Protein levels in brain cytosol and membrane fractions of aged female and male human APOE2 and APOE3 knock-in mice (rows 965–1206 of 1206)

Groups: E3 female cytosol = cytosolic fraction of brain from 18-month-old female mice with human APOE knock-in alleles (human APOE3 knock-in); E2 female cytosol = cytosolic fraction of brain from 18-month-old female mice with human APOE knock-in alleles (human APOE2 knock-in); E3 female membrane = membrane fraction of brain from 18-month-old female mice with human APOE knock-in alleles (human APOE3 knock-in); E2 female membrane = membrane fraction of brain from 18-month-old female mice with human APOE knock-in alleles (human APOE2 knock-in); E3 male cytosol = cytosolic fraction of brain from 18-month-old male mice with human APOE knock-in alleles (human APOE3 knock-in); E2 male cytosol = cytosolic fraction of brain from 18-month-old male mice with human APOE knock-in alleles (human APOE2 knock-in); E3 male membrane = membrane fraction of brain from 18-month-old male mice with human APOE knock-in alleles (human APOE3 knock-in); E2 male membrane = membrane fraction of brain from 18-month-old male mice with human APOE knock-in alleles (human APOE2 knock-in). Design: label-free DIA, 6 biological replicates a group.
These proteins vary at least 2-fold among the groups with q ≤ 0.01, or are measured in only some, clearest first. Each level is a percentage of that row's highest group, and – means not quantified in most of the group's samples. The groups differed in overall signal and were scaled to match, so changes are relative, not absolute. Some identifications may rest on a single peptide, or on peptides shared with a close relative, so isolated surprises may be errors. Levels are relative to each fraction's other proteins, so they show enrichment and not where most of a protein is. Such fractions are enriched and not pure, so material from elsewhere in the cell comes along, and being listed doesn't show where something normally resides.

Gene,Protein name,E3 female cytosol,E2 female cytosol,E3 female membrane,E2 female membrane,E3 male cytosol,E2 male cytosol,E3 male membrane,E2 male membrane
Gpx1,Glutathione peroxidase 1,97,100,62,53,74,81,46,46
Rpsa,Small ribosomal subunit protein uS2,100,95,59,59,92,94,32,32
Trim28,Transcription intermediary factor 1-beta,100,89,45,48,88,88,56,57
Anxa2,Annexin A2,20,18,98,100,51,51,54,52
Exoc1,Exocyst complex component 1,83,79,59,58,100,97,47,48
Rps7,Small ribosomal subunit protein eS7,98,90,49,50,98,100,42,46
Cplx2,Complexin-2,25,22,14,15,61,37,100,77
Mcts1,Malignant T-cell-amplified sequence 1,100,100,29,28,47,47,31,32
Scamp3,Secretory carrier-associated membrane protein 3,47,49,100,93,82,88,85,84
Nt5m,"5'(3')-deoxyribonucleotidase, mitochondrial",47,40,62,65,42,44,88,100
Lrp1,Prolow-density lipoprotein receptor-related protein 1,46,49,97,100,78,75,59,57
Septin5,Septin-5,33,35,97,100,46,47,46,44
Septin11,Septin-11,42,42,59,63,40,40,100,97
Prkag1,5'-AMP-activated protein kinase subunit gamma-1,51,50,68,66,100,92,32,29
Dclk2,Serine/threonine-protein kinase DCLK2,44,43,100,96,48,48,45,48
Rpl3,Large ribosomal subunit protein uL3,98,91,39,40,100,94,53,51
C2cd2l,Phospholipid transfer protein C2CD2L,36,39,76,79,67,63,100,95
Ak3,"GTP:AMP phosphotransferase AK3, mitochondrial",100,99,59,56,55,51,40,37
Taldo1,Transaldolase,100,91,46,42,88,87,27,28
Vps26b,Vacuolar protein sorting-associated protein 26B,93,100,67,63,64,60,46,44
Acaa1a,"3-ketoacyl-CoA thiolase A, peroxisomal",40,46,85,86,62,72,100,95
Pdia4,Protein disulfide-isomerase A4,100,100,78,79,70,71,48,51
Sdc3,Syndecan-3,28,29,94,100,42,42,72,69
Hdac2,Histone deacetylase 2,59,55,39,44,38,43,88,100
Pin1,Peptidyl-prolyl cis-trans isomerase NIMA-interacting 1,40,44,39,37,100,97,43,43
Tmem30a,Cell cycle control protein 50A,26,30,69,61,32,34,94,100
Fus,RNA-binding protein FUS,39,42,90,100,27,25,88,93
Rps20,Small ribosomal subunit protein uS10,53,53,39,56,89,100,42,44
Rpl22,Large ribosomal subunit protein eL22,100,99,58,67,70,75,47,49
Csnk1d,Casein kinase I isoform delta,47,45,100,99,54,57,95,99
Mecr,"Enoyl-[acyl-carrier-protein] reductase, mitochondrial",53,57,100,96,42,45,90,86
Slc6a17,Sodium-dependent neutral amino acid transporter SLC6A17,35,42,88,86,69,76,98,100
Ipo7,Importin-7,87,81,50,50,100,90,46,46
Fkbp3,Peptidyl-prolyl cis-trans isomerase FKBP3,49,47,32,36,92,100,46,49
Rab3gap2,Rab3 GTPase-activating protein non-catalytic subunit,100,96,69,67,91,98,49,51
Tmx1,Thioredoxin-related transmembrane protein 1,46,47,100,99,54,48,98,95
Camk4,Calcium/calmodulin-dependent protein kinase type IV,100,83,45,47,98,96,63,62
Sh3gl2,Endophilin-A1,75,74,62,60,100,96,39,38
Ddx6,Probable ATP-dependent RNA helicase DDX6,94,95,66,66,97,100,39,39
Purb,Transcriptional regulator protein Pur-beta,100,99,40,38,89,81,36,34
Idh2,"Isocitrate dehydrogenase [NADP], mitochondrial",100,99,59,51,91,100,47,46
Acadvl,"Very long-chain specific acyl-CoA dehydrogenase, mitochondrial",42,41,62,62,57,58,100,97
Cep170,Centrosomal protein of 170 kDa,95,100,32,32,51,52,52,50
Cpt2,"Carnitine O-palmitoyltransferase 2, mitochondrial",45,42,98,95,65,66,98,100
Dgkb,Diacylglycerol kinase beta,36,37,84,86,63,54,100,99
Ssb,Lupus La protein homolog,55,53,48,47,100,88,84,92
Gaa,Lysosomal alpha-glucosidase,81,84,60,66,100,100,40,40
Tmed10,Transmembrane emp24 domain-containing protein 10,42,43,71,80,37,42,92,100
Fry,Protein furry homolog,45,49,68,72,84,80,100,95
Larp1,La-related protein 1,57,56,58,61,100,96,34,30
Kiaa0513,Uncharacterized protein KIAA0513,98,97,28,26,100,89,69,82
Hsd17b11,Estradiol 17-beta-dehydrogenase 11,47,49,96,100,66,68,92,95
Coro1b,Coronin-1B,100,99,52,57,68,71,47,48
Gripap1,GRIP1-associated protein 1,58,51,89,100,45,42,41,43
Dbn1,Drebrin,56,61,100,95,40,43,98,95
Nfs1,Cysteine desulfurase,58,60,92,100,47,48,73,76
Rps8,Small ribosomal subunit protein eS8,77,76,67,72,97,100,51,48
Ppia,Peptidyl-prolyl cis-trans isomerase A,100,97,64,59,64,62,46,46
Aldh4a1,"Delta-1-pyrroline-5-carboxylate dehydrogenase, mitochondrial",100,85,34,33,55,58,51,47
Syncrip,Heterogeneous nuclear ribonucleoprotein Q,56,58,100,100,50,47,74,76
Pcca,"Propionyl-CoA carboxylase alpha chain, mitochondrial",73,71,100,94,42,43,84,86
Oat,"Ornithine aminotransferase, mitochondrial",100,92,68,69,79,83,44,44
Srrm2,Serine/arginine repetitive matrix protein 2,58,60,86,78,41,41,90,100
Tln2,Talin-2,80,78,43,43,100,98,66,66
Nomo1,BOS complex subunit NOMO1,38,48,100,100,64,62,78,78
Marcks,Myristoylated alanine-rich C-kinase substrate,20,22,36,31,47,47,100,89
Serbp1,SERPINE1 mRNA-binding protein 1,60,60,50,46,100,95,32,34
Myo6,Unconventional myosin-VI,74,69,85,92,50,50,100,97
Mlf2,Myeloid leukemia factor 2,51,49,100,88,45,46,78,79
Map7,Ensconsin,31,31,100,59,32,29,11,11
Vat1,Synaptic vesicle membrane protein VAT-1 homolog,53,53,100,97,49,51,77,79
Arpc4,Actin-related protein 2/3 complex subunit 4,98,100,63,60,59,51,46,41
Eif3f,Eukaryotic translation initiation factor 3 subunit F,100,96,34,35,82,84,77,73
Pgrmc2,Membrane-associated progesterone receptor component 2,42,43,97,87,49,54,100,95
Map1lc3b,Microtubule-associated protein 1 light chain 3 beta,24,25,33,32,31,28,100,97
Myo5a,Unconventional myosin-Va,36,40,99,100,64,63,71,71
Rpn2,Dolichyl-diphosphooligosaccharide--protein glycosyltransferase subunit 2,36,40,100,99,76,71,95,95
Decr1,"2,4-dienoyl-CoA reductase [(3E)-enoyl-CoA-producing], mitochondrial",23,21,75,77,97,100,77,73
Slc17a6,Vesicular glutamate transporter 2,63,67,100,81,29,29,52,58
Nedd4l,E3 ubiquitin-protein ligase NEDD4-like,46,48,100,91,75,79,54,51
Tmx4,Thioredoxin-related transmembrane protein 4,47,47,100,97,58,62,89,90
Strap,Serine-threonine kinase receptor-associated protein,100,94,48,47,88,86,47,45
Actr1b,Beta-centractin,88,83,70,70,91,100,50,45
Hexa,Beta-hexosaminidase subunit alpha,47,54,27,28,97,100,90,92
Wdr13,WD repeat-containing protein 13,100,98,53,48,88,95,58,57
Csnk1a1,Casein kinase I isoform alpha,48,48,72,71,71,64,100,97
Eif4a2,Eukaryotic initiation factor 4A-II,53,51,50,50,95,100,45,43
Rpl23,Large ribosomal subunit protein uL14,47,45,36,35,100,95,32,31
Txnrd2,"Thioredoxin reductase 2, mitochondrial",54,54,100,94,39,46,69,75
Gcn1,Stalled ribosome sensor GCN1,65,60,24,26,95,100,40,41
Rps4x,Small ribosomal subunit protein eS4,72,70,49,54,100,96,71,73
Acbd3,Golgi resident protein GCP60,98,100,81,79,93,88,38,42
Oxsr1,Serine/threonine-protein kinase OSR1,100,99,45,44,79,86,64,60
Icam5,Intercellular adhesion molecule 5,40,48,96,98,52,64,100,100
Lin7a,Protein lin-7 homolog A,48,52,82,78,68,63,93,100
Lamtor1,Ragulator complex protein LAMTOR1,34,41,94,97,66,62,100,100
Hpcal1,Hippocalcin-like protein 1,33,35,100,96,69,73,62,60
Itpka,Inositol-trisphosphate 3-kinase A,60,61,55,52,39,38,100,93
Map6d1,MAP6 domain-containing protein 1,60,55,37,45,76,67,92,100
Naca,"Nascent polypeptide-associated complex subunit alpha, muscle-specific form",100,92,36,35,85,90,34,34
Rhoa,Transforming protein RhoA,40,45,74,64,55,57,100,98
Syngr3,Synaptogyrin-3,46,49,100,92,63,64,66,66
Lrrc59,Leucine-rich repeat-containing protein 59,43,44,89,100,73,84,89,93
Ndrg3,Protein NDRG3,50,50,80,79,92,96,100,96
Rps25,Small ribosomal subunit protein eS25,100,97,74,83,91,88,49,50
Acsl3,Fatty acid CoA ligase Acsl3,20,20,23,25,60,60,97,100
Erlin2,Erlin-2,38,45,99,94,57,53,96,100
Rtcb,RNA-splicing ligase RtcB homolog,100,95,66,67,82,77,50,49
Lsamp,Limbic system-associated membrane protein,24,35,100,94,69,76,95,95
Stat3,Signal transducer and activator of transcription 3,79,76,24,22,76,73,91,100
Atxn10,Ataxin-10,99,100,32,32,55,56,30,28
Tmed2,Transmembrane emp24 domain-containing protein 2,45,44,66,64,85,95,98,100
Fth1,Ferritin heavy chain,100,93,46,44,79,48,44,43
Madd,MAP kinase-activating death domain protein,100,100,50,49,84,81,54,52
Tpp2,Tripeptidyl-peptidase 2,99,100,69,67,87,86,38,38
Slc2a13,Proton myo-inositol cotransporter,34,41,93,93,42,51,83,100
Pcbp3,Poly(rC)-binding protein 3,98,100,45,49,93,84,62,67
Anxa7,Annexin A7,26,27,94,100,66,76,54,52
Copb2,Coatomer subunit beta',98,100,50,52,88,82,45,46
Rplp1,Large ribosomal subunit protein P1,94,98,98,100,83,68,50,47
Clta,Clathrin light chain A,92,100,85,73,34,28,48,33
Slc17a7,Vesicular glutamate transporter 1,44,52,100,93,41,39,95,88
Prpf19,Pre-mRNA-processing factor 19,52,48,79,83,55,56,96,100
Hebp1,Heme-binding protein 1,73,72,46,43,100,83,36,35
Tubb5,Tubulin beta-5 chain,52,50,21,21,88,100,19,19
Usp9x,Ubiquitin carboxyl-terminal hydrolase 9X,59,58,50,48,100,99,57,52
Actr1a,Alpha-centractin,91,76,31,34,92,87,97,100
Kif5b,Kinesin-1 heavy chain,100,98,51,48,84,85,61,63
Mapre2,Microtubule-associated protein RP/EB family member 2,100,92,82,86,53,45,33,33
Vcpip1,Deubiquitinating protein VCPIP1,51,46,68,68,53,57,97,100
Vars1,Valine--tRNA ligase,70,62,42,41,93,100,65,60
Pdcd10,Programmed cell death protein 10,100,92,35,40,49,36,34,34
Septin3,Neuronal-specific septin-3,54,53,100,95,48,52,79,85
RTRAF,"RNA transcription, translation and transport factor protein",100,100,26,27,37,22,38,32
Arfgef3,Brefeldin A-inhibited guanine nucleotide-exchange protein 3,51,50,100,97,75,84,92,89
Eif4h,Eukaryotic translation initiation factor 4H,71,66,55,48,100,100,34,33
Etfb,Electron transfer flavoprotein subunit beta,99,100,64,58,60,63,50,52
Nova2,RNA-binding protein Nova-2,100,90,38,38,91,86,67,67
Actr10,Actin-related protein 10,57,57,37,33,94,100,41,39
Ahcyl1,S-adenosylhomocysteine hydrolase-like protein 1,47,57,100,89,56,64,81,84
Sec61b,Protein transport protein Sec61 subunit beta,36,38,100,72,36,30,44,36
Gap43,Neuromodulin,49,62,100,95,43,42,93,86
Dnaja1,DnaJ homolog subfamily A member 1,50,53,74,91,64,65,100,98
Dynlrb1,Dynein light chain roadblock-type 1,100,99,70,68,70,70,57,49
Vps16,Vacuolar protein sorting-associated protein 16 homolog,40,42,65,62,53,52,100,97
Arfgef2,Brefeldin A-inhibited guanine nucleotide-exchange protein 2,42,41,51,53,52,53,100,95
Scfd1,Sec1 family domain-containing protein 1,44,47,100,89,74,68,75,70
Pmpca,Mitochondrial-processing peptidase subunit alpha,43,41,66,66,56,54,100,98
Ncald,Neurocalcin-delta,30,35,100,99,68,66,77,78
Ppt1,Palmitoyl-protein thioesterase 1,100,86,32,34,41,39,65,60
Skp1,S-phase kinase-associated protein 1,95,100,82,88,59,46,61,44
Xpo1,Exportin-1,77,71,61,59,94,100,33,36
Septin4,Septin-4,37,39,96,100,41,41,63,60
Comt,Catechol O-methyltransferase,77,75,48,49,100,95,79,79
Capza1,F-actin-capping protein subunit alpha-1,100,94,56,54,50,46,63,67
Sez6l2,Seizure 6-like protein 2,40,39,71,77,54,55,100,89
Rps14,Small ribosomal subunit protein uS11,100,96,74,80,75,76,45,45
Pex5l,PEX5-related protein,45,44,93,96,76,84,98,100
Sh3gl1,Endophilin-A2,100,92,57,58,45,47,48,47
U2af2,Splicing factor U2AF 65 kDa subunit,49,56,99,93,55,49,100,98
Dmd,Dystrophin,39,38,40,40,41,35,96,100
Ralgapb,Ral GTPase-activating protein subunit beta,45,47,99,100,62,64,46,46
Canx,Calnexin,46,49,100,98,52,55,64,65
Dpysl4,Dihydropyrimidinase-related protein 4,50,44,52,48,70,65,100,99
Copb1,Coatomer subunit beta,55,54,58,63,99,100,38,38
Arpc3,Actin-related protein 2/3 complex subunit 3,91,97,100,89,52,35,57,43
Pcyox1l,Prenylcysteine oxidase 1-like,37,38,67,68,59,58,93,100
Lamp1,Lysosome-associated membrane glycoprotein 1,47,46,58,58,54,49,93,100
Cct5,T-complex protein 1 subunit epsilon,100,96,62,67,79,74,42,43
M6pr,Cation-dependent mannose-6-phosphate receptor,34,35,94,100,53,60,65,48
Dst,Dystonin,45,51,92,91,58,56,98,100
Atp6v1e1,V-type proton ATPase subunit E 1,84,91,100,99,50,45,92,70
Ywhaq,14-3-3 protein theta,50,43,17,22,100,64,26,25
Sec61a2,Protein transport protein Sec61 subunit alpha isoform 2,30,37,93,100,62,62,84,77
Pip5k1c,Phosphatidylinositol 4-phosphate 5-kinase type-1 gamma,100,100,59,58,65,69,52,49
Epb41,Protein 4.1,41,40,94,100,54,56,74,70
Clic4,Chloride intracellular channel protein 4,25,25,92,100,40,38,46,44
Rgs6,Regulator of G-protein signaling 6,100,92,35,33,81,73,76,79
Habp4,Intracellular hyaluronan-binding protein 4,100,87,49,55,77,76,58,48
Atp6v0d1,V-type proton ATPase subunit d 1,54,65,100,97,64,49,94,90
Hsdl2,Hydroxysteroid dehydrogenase-like protein 2,49,53,62,58,85,86,93,100
Mapre1,Microtubule-associated protein RP/EB family member 1,85,85,49,53,100,80,62,54
Rab11fip5,Rab11 family-interacting protein 5,46,50,87,100,80,81,89,93
Tagln3,Transgelin-3,100,91,42,44,69,60,65,58
Cdc42,Cell division control protein 42 homolog,54,60,86,79,45,47,95,100
Reep2,Receptor expression-enhancing protein 2,74,72,100,99,42,42,83,92
Tmcc2,Transmembrane and coiled-coil domains protein 2,45,42,89,100,44,44,71,64
Ckap5,Cytoskeleton-associated protein 5,38,43,55,53,100,97,68,70
Oxsm,"3-oxoacyl-[acyl-carrier-protein] synthase, mitochondrial",48,49,51,55,51,52,98,100
Tecpr1,Tectonin beta-propeller repeat-containing protein 1,95,100,77,73,73,69,50,45
Acox1,Peroxisomal acyl-coenzyme A oxidase 1,53,55,100,97,49,48,40,42
Mapk8ip3,C-Jun-amino-terminal kinase-interacting protein 3,47,44,80,100,65,68,41,40
Mthfd1l,"Monofunctional C1-tetrahydrofolate synthase, mitochondrial",96,100,58,60,48,52,65,66
Prkar1a,cAMP-dependent protein kinase type I-alpha regulatory subunit,49,51,86,89,63,77,97,100
Hdlbp,Vigilin,50,55,71,73,74,78,99,100
Snd1,Staphylococcal nuclease domain-containing protein 1,49,52,79,83,85,90,100,99
Llgl1,Lethal(2) giant larvae protein homolog 1,49,46,55,58,40,45,100,100
Acad8,"Isobutyryl-CoA dehydrogenase, mitochondrial",100,93,88,86,46,47,87,96
Ehd4,EH domain-containing protein 4,37,38,48,47,100,90,71,73
Cse1l,Exportin-2,79,72,35,36,72,79,98,100
Stk39,STE20/SPS1-related proline-alanine-rich protein kinase,100,96,26,26,60,58,36,37
Hpca,Neuron-specific calcium-binding protein hippocalcin,41,45,100,97,73,82,58,55
Brsk2,Serine/threonine-protein kinase BRSK2,31,31,26,27,100,97,36,39
C1qa,Complement C1q subcomponent subunit A,81,83,46,58,100,90,58,67
Wfs1,Wolframin,52,59,100,98,41,37,37,33
Clasp2,CLIP-associating protein 2,50,53,83,88,63,62,97,100
Lnpep,Leucyl-cystinyl aminopeptidase,49,50,65,65,94,100,87,89
Vamp4,Vesicle-associated membrane protein 4,48,59,82,99,52,49,100,96
Myh9,Myosin-9,69,67,100,98,39,38,73,73
Gna11,Guanine nucleotide-binding protein subunit alpha-11,37,43,95,100,55,61,94,99
Puf60,Poly(U)-binding-splicing factor PUF60,66,64,55,61,56,50,100,99
Ppfia3,Liprin-alpha-3,47,45,98,100,54,56,61,59
Ap2s1,AP-2 complex subunit sigma,72,83,45,45,48,50,95,100
Acly,ATP-citrate synthase,78,77,32,30,91,87,97,100
Suclg2,"Succinate--CoA ligase [GDP-forming] subunit beta, mitochondrial",100,90,82,75,66,73,44,46
Snap47,Synaptosomal-associated protein 47,29,30,62,64,84,84,91,100
Smarcc2,SWI/SNF complex subunit SMARCC2,59,54,68,67,35,36,100,97
Mink1,Misshapen-like kinase 1,71,74,78,78,43,43,100,96
Cyb5a,Cytochrome b5,46,52,100,91,54,61,80,77
Rpl21,Large ribosomal subunit protein eL21,99,97,56,77,100,93,47,51
Syngr1,Synaptogyrin-1,59,71,37,31,73,70,100,100
Cltb,Clathrin light chain B,37,41,39,34,72,71,100,91
Rps6,Small ribosomal subunit protein eS6,74,67,40,41,98,100,53,54
Srgap3,SLIT-ROBO Rho GTPase-activating protein 3,48,48,82,87,63,60,94,100
Macf1,"Microtubule-actin cross-linking factor 1, isoforms 1/2/3/4",50,49,100,100,48,47,79,77
Prxl2b,Prostamide/prostaglandin F synthase,100,92,50,37,69,63,57,50
Atp8a1,Phospholipid-transporting ATPase IA,44,54,92,81,54,57,100,100
Tpm3,Tropomyosin alpha-3 chain,95,100,78,63,55,50,76,72
Aldh3a2,Aldehyde dehydrogenase family 3 member A2,44,53,89,90,60,67,100,97
Dgki,Diacylglycerol kinase iota,42,42,100,98,56,62,80,81
Prkaca,cAMP-dependent protein kinase catalytic subunit alpha,70,80,37,41,91,100,80,83
Serpinh1,Serpin H1,86,100,63,61,40,37,44,45
Sparcl1,SPARC-like protein 1,68,83,52,53,100,92,48,49
Ncln,BOS complex subunit NCLN,65,78,100,97,45,38,67,64
Exoc7,Exocyst complex component 7,51,58,94,89,52,50,96,100
Rps26,Small ribosomal subunit protein eS26,63,61,42,52,78,65,70,100
App,Amyloid-beta precursor protein,40,50,44,43,40,43,87,100
Sh3gl3,Endophilin-A3,97,100,79,81,95,80,54,46
Ppib,Peptidyl-prolyl cis-trans isomerase B,43,43,53,53,100,95,49,50
Anxa5,Annexin A5,98,100,84,79,97,100,51,47
Rapgef2,Rap guanine nucleotide exchange factor 2,72,70,62,63,99,100,50,46
Cpsf6,Cleavage and polyadenylation specificity factor subunit 6,100,91,50,51,56,50,88,90